== Human plasma lipids over four hours after a borage oil (gamma-linolenic acid) meal or a control fat meal ==

In a blinded, placebo-controlled crossover study, healthy adults ate a test meal made with borage oil, which is rich in gamma-linolenic acid (GLA, 18:3n-6). On other days they ate a control fat made from corn, safflower, sunflower and olive oils. Plasma was drawn before the meal and 2 and 4 hours after it, and lipids were measured by reversed-phase LC-QTOF mass spectrometry with internal-standard calibration. Dietary fat reaches the blood as triglyceride-rich chylomicrons, so plasma triglycerides rise after a fatty meal.

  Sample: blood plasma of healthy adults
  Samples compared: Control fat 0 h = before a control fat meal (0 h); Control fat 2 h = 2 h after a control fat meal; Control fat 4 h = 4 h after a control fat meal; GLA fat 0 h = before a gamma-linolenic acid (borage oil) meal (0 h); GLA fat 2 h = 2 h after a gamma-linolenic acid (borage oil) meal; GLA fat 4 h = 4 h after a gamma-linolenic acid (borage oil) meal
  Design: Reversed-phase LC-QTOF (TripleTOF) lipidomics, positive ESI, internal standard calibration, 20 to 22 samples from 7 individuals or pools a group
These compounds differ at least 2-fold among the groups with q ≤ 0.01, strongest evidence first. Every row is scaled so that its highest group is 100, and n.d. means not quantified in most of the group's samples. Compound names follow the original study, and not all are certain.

TG 54:9: Control fat 0 h = <1, Control fat 2 h = <1, Control fat 4 h = <1, GLA fat 0 h = <1, GLA fat 2 h = 89, GLA fat 4 h = 100; TG 48:6: Control fat 0 h = <1, Control fat 2 h = <1, Control fat 4 h = <1, GLA fat 0 h = <1, GLA fat 2 h = 100, GLA fat 4 h = 88; TG 42:2: Control fat 0 h = <1, Control fat 2 h = 100, Control fat 4 h = 57, GLA fat 0 h = <1, GLA fat 2 h = 87, GLA fat 4 h = 53; TG 48:5: Control fat 0 h = <1, Control fat 2 h = 21, Control fat 4 h = 13, GLA fat 0 h = <1, GLA fat 2 h = 100, GLA fat 4 h = 88; TG 54:8: Control fat 0 h = <1, Control fat 2 h = <1, Control fat 4 h = <1, GLA fat 0 h = <1, GLA fat 2 h = 100, GLA fat 4 h = 89; TG 42:3: Control fat 0 h = <1, Control fat 2 h = 22, Control fat 4 h = 10, GLA fat 0 h = <1, GLA fat 2 h = 100, GLA fat 4 h = 72; TG 60:5: Control fat 0 h = 2, Control fat 2 h = 3, Control fat 4 h = 3, GLA fat 0 h = 2, GLA fat 2 h = 84, GLA fat 4 h = 100; TG 60:4: Control fat 0 h = <1, Control fat 2 h = 14, Control fat 4 h = 10, GLA fat 0 h = <1, GLA fat 2 h = 100, GLA fat 4 h = 75; TG 42:1: Control fat 0 h = <1, Control fat 2 h = 100, Control fat 4 h = 58, GLA fat 0 h = 1, GLA fat 2 h = 53, GLA fat 4 h = 32; TG 58:4: Control fat 0 h = 2, Control fat 2 h = 4, Control fat 4 h = 4, GLA fat 0 h = 2, GLA fat 2 h = 100, GLA fat 4 h = 73; DG 36:6: Control fat 0 h = 3, Control fat 2 h = 3, Control fat 4 h = 2, GLA fat 0 h = 2, GLA fat 2 h = 86, GLA fat 4 h = 100.
TG 64:4: Control fat 0 h = 3, Control fat 2 h = 6, Control fat 4 h = 5, GLA fat 0 h = 4, GLA fat 2 h = 100, GLA fat 4 h = 67; TG 62:4: Control fat 0 h = 2, Control fat 2 h = 9, Control fat 4 h = 7, GLA fat 0 h = 3, GLA fat 2 h = 100, GLA fat 4 h = 68; TG 46:5: Control fat 0 h = 1, Control fat 2 h = 20, Control fat 4 h = 9, GLA fat 0 h = 1, GLA fat 2 h = 100, GLA fat 4 h = 78; TG 48:4: Control fat 0 h = 2, Control fat 2 h = 93, Control fat 4 h = 60, GLA fat 0 h = 2, GLA fat 2 h = 100, GLA fat 4 h = 89; TG 46:4: Control fat 0 h = <1, Control fat 2 h = 73, Control fat 4 h = 41, GLA fat 0 h = 1, GLA fat 2 h = 100, GLA fat 4 h = 69; TG 58:3: Control fat 0 h = 2, Control fat 2 h = 39, Control fat 4 h = 25, GLA fat 0 h = 2, GLA fat 2 h = 100, GLA fat 4 h = 69; TG 40:1: Control fat 0 h = 1, Control fat 2 h = 100, Control fat 4 h = 58, GLA fat 0 h = 1, GLA fat 2 h = 53, GLA fat 4 h = 29; TG 60:6: Control fat 0 h = 6, Control fat 2 h = 6, Control fat 4 h = 6, GLA fat 0 h = 5, GLA fat 2 h = 100, GLA fat 4 h = 78; TG 46:3: Control fat 0 h = 2, Control fat 2 h = 47, Control fat 4 h = 31, GLA fat 0 h = 2, GLA fat 2 h = 100, GLA fat 4 h = 88; TG 44:2: Control fat 0 h = 1, Control fat 2 h = 100, Control fat 4 h = 61, GLA fat 0 h = 2, GLA fat 2 h = 81, GLA fat 4 h = 55; TG 50:6: Control fat 0 h = 1, Control fat 2 h = 24, Control fat 4 h = 18, GLA fat 0 h = 2, GLA fat 2 h = 93, GLA fat 4 h = 100.
DG 36:5: Control fat 0 h = 3, Control fat 2 h = 6, Control fat 4 h = 4, GLA fat 0 h = 3, GLA fat 2 h = 59, GLA fat 4 h = 100; TG 58:5: Control fat 0 h = 5, Control fat 2 h = 7, Control fat 4 h = 6, GLA fat 0 h = 5, GLA fat 2 h = 100, GLA fat 4 h = 70; TG 56:10: Control fat 0 h = 3, Control fat 2 h = 3, Control fat 4 h = 3, GLA fat 0 h = 3, GLA fat 2 h = 70, GLA fat 4 h = 100; TG 60:3: Control fat 0 h = 3, Control fat 2 h = 46, Control fat 4 h = 32, GLA fat 0 h = 3, GLA fat 2 h = 100, GLA fat 4 h = 77; TG 62:3: Control fat 0 h = 4, Control fat 2 h = 27, Control fat 4 h = 19, GLA fat 0 h = 4, GLA fat 2 h = 100, GLA fat 4 h = 69; TG 46:2: Control fat 0 h = 4, Control fat 2 h = 100, Control fat 4 h = 62, GLA fat 0 h = 4, GLA fat 2 h = 85, GLA fat 4 h = 64; TG 58:2: Control fat 0 h = 6, Control fat 2 h = 73, Control fat 4 h = 48, GLA fat 0 h = 6, GLA fat 2 h = 100, GLA fat 4 h = 71; TG 64:3: Control fat 0 h = 4, Control fat 2 h = 4, Control fat 4 h = 3, GLA fat 0 h = 3, GLA fat 2 h = 100, GLA fat 4 h = 67; TG 54:7: Control fat 0 h = 6, Control fat 2 h = 17, Control fat 4 h = 14, GLA fat 0 h = 5, GLA fat 2 h = 100, GLA fat 4 h = 92; TG 44:1: Control fat 0 h = 4, Control fat 2 h = 100, Control fat 4 h = 64, GLA fat 0 h = 4, GLA fat 2 h = 62, GLA fat 4 h = 44; TG 48:3: Control fat 0 h = 5, Control fat 2 h = 100, Control fat 4 h = 61, GLA fat 0 h = 6, GLA fat 2 h = 66, GLA fat 4 h = 53.
TG 56:2: Control fat 0 h = 9, Control fat 2 h = 77, Control fat 4 h = 47, GLA fat 0 h = 10, GLA fat 2 h = 100, GLA fat 4 h = 71; TG 52:6: Control fat 0 h = 6, Control fat 2 h = 11, Control fat 4 h = 10, GLA fat 0 h = 7, GLA fat 2 h = 100, GLA fat 4 h = 96; TG 40:0: Control fat 0 h = 12, Control fat 2 h = 100, Control fat 4 h = 63, GLA fat 0 h = 12, GLA fat 2 h = 85, GLA fat 4 h = 54; TG 56:9: Control fat 0 h = 6, Control fat 2 h = 21, Control fat 4 h = 18, GLA fat 0 h = 9, GLA fat 2 h = 93, GLA fat 4 h = 100; TG 46:1: Control fat 0 h = 6, Control fat 2 h = 100, Control fat 4 h = 69, GLA fat 0 h = 7, GLA fat 2 h = 59, GLA fat 4 h = 41; TG 60:2: Control fat 0 h = 10, Control fat 2 h = 100, Control fat 4 h = 69, GLA fat 0 h = 11, GLA fat 2 h = 96, GLA fat 4 h = 68; LPC 18:3: Control fat 0 h = 23, Control fat 2 h = 24, Control fat 4 h = 22, GLA fat 0 h = 27, GLA fat 2 h = 62, GLA fat 4 h = 100; TG 56:1: Control fat 0 h = 10, Control fat 2 h = 100, Control fat 4 h = 64, GLA fat 0 h = 11, GLA fat 2 h = 74, GLA fat 4 h = 51; TG 42:0: Control fat 0 h = 12, Control fat 2 h = 100, Control fat 4 h = 58, GLA fat 0 h = 13, GLA fat 2 h = 92, GLA fat 4 h = 54; TG 50:5: Control fat 0 h = 7, Control fat 2 h = 29, Control fat 4 h = 23, GLA fat 0 h = 7, GLA fat 2 h = 89, GLA fat 4 h = 100; TG 44:0: Control fat 0 h = 11, Control fat 2 h = 100, Control fat 4 h = 56, GLA fat 0 h = 11, GLA fat 2 h = 85, GLA fat 4 h = 52.
TG 56:3: Control fat 0 h = 15, Control fat 2 h = 51, Control fat 4 h = 36, GLA fat 0 h = 15, GLA fat 2 h = 100, GLA fat 4 h = 77; TG 58:1: Control fat 0 h = 12, Control fat 2 h = 100, Control fat 4 h = 68, GLA fat 0 h = 14, GLA fat 2 h = 67, GLA fat 4 h = 44; TG 59:3: Control fat 0 h = 11, Control fat 2 h = 100, Control fat 4 h = 76, GLA fat 0 h = 9, GLA fat 2 h = 65, GLA fat 4 h = 49; TG 56:4: Control fat 0 h = 18, Control fat 2 h = 38, Control fat 4 h = 33, GLA fat 0 h = 18, GLA fat 2 h = 100, GLA fat 4 h = 83; TG 59:2: Control fat 0 h = 10, Control fat 2 h = 100, Control fat 4 h = 70, GLA fat 0 h = 11, GLA fat 2 h = 58, GLA fat 4 h = 37; TG 62:2: Control fat 0 h = 11, Control fat 2 h = 76, Control fat 4 h = 49, GLA fat 0 h = 11, GLA fat 2 h = 100, GLA fat 4 h = 67; TG 52:5: Control fat 0 h = 13, Control fat 2 h = 32, Control fat 4 h = 23, GLA fat 0 h = 12, GLA fat 2 h = 86, GLA fat 4 h = 100; TG 54:6: Control fat 0 h = 14, Control fat 2 h = 61, Control fat 4 h = 44, GLA fat 0 h = 16, GLA fat 2 h = 100, GLA fat 4 h = 85; TG 60:1: Control fat 0 h = 14, Control fat 2 h = 100, Control fat 4 h = 71, GLA fat 0 h = 17, GLA fat 2 h = 59, GLA fat 4 h = 34; TG 58:6: Control fat 0 h = 27, Control fat 2 h = 40, Control fat 4 h = 35, GLA fat 0 h = 33, GLA fat 2 h = 100, GLA fat 4 h = 93; TG 54:5: Control fat 0 h = 20, Control fat 2 h = 100, Control fat 4 h = 72, GLA fat 0 h = 22, GLA fat 2 h = 72, GLA fat 4 h = 67.
TG 57:2: Control fat 0 h = 17, Control fat 2 h = 100, Control fat 4 h = 63, GLA fat 0 h = 18, GLA fat 2 h = 76, GLA fat 4 h = 43; TG 54:4: Control fat 0 h = 27, Control fat 2 h = 100, Control fat 4 h = 78, GLA fat 0 h = 27, GLA fat 2 h = 63, GLA fat 4 h = 54; TG 57:1: Control fat 0 h = 23, Control fat 2 h = 100, Control fat 4 h = 71, GLA fat 0 h = 25, GLA fat 2 h = 71, GLA fat 4 h = 45; DG 36:4: Control fat 0 h = 24, Control fat 2 h = 53, Control fat 4 h = 45, GLA fat 0 h = 24, GLA fat 2 h = 81, GLA fat 4 h = 100; LPE 18:2: Control fat 0 h = 49, Control fat 2 h = 96, Control fat 4 h = 82, GLA fat 0 h = 52, GLA fat 2 h = 100, GLA fat 4 h = 88; TG 54:3: Control fat 0 h = 35, Control fat 2 h = 100, Control fat 4 h = 79, GLA fat 0 h = 37, GLA fat 2 h = 68, GLA fat 4 h = 51; PC 34:3: Control fat 0 h = 42, Control fat 2 h = 50, Control fat 4 h = 55, GLA fat 0 h = 54, GLA fat 2 h = 79, GLA fat 4 h = 100; PE 36:1: Control fat 0 h = 42, Control fat 2 h = 90, Control fat 4 h = 89, GLA fat 0 h = 47, GLA fat 2 h = 100, GLA fat 4 h = 88.

The most meal-specific rows are highly unsaturated triglycerides such as TG 54:9 and TG 54:8. These stay near baseline except at 2 and 4 hours after the borage oil meal, as expected if they carry three or several 18:3 chains. Several shorter, more saturated triglycerides (TG 40:1, TG 42:1, TG 42:2, TG 44:2, TG 46:1, TG 46:2) instead peak 2 hours after the control fat meal. Names give only total carbons and double bonds, so GLA cannot be told apart from alpha-linolenic acid here. Each group's 20 to 22 samples come from only 7 people, each tested on several days, so they are not independent individuals.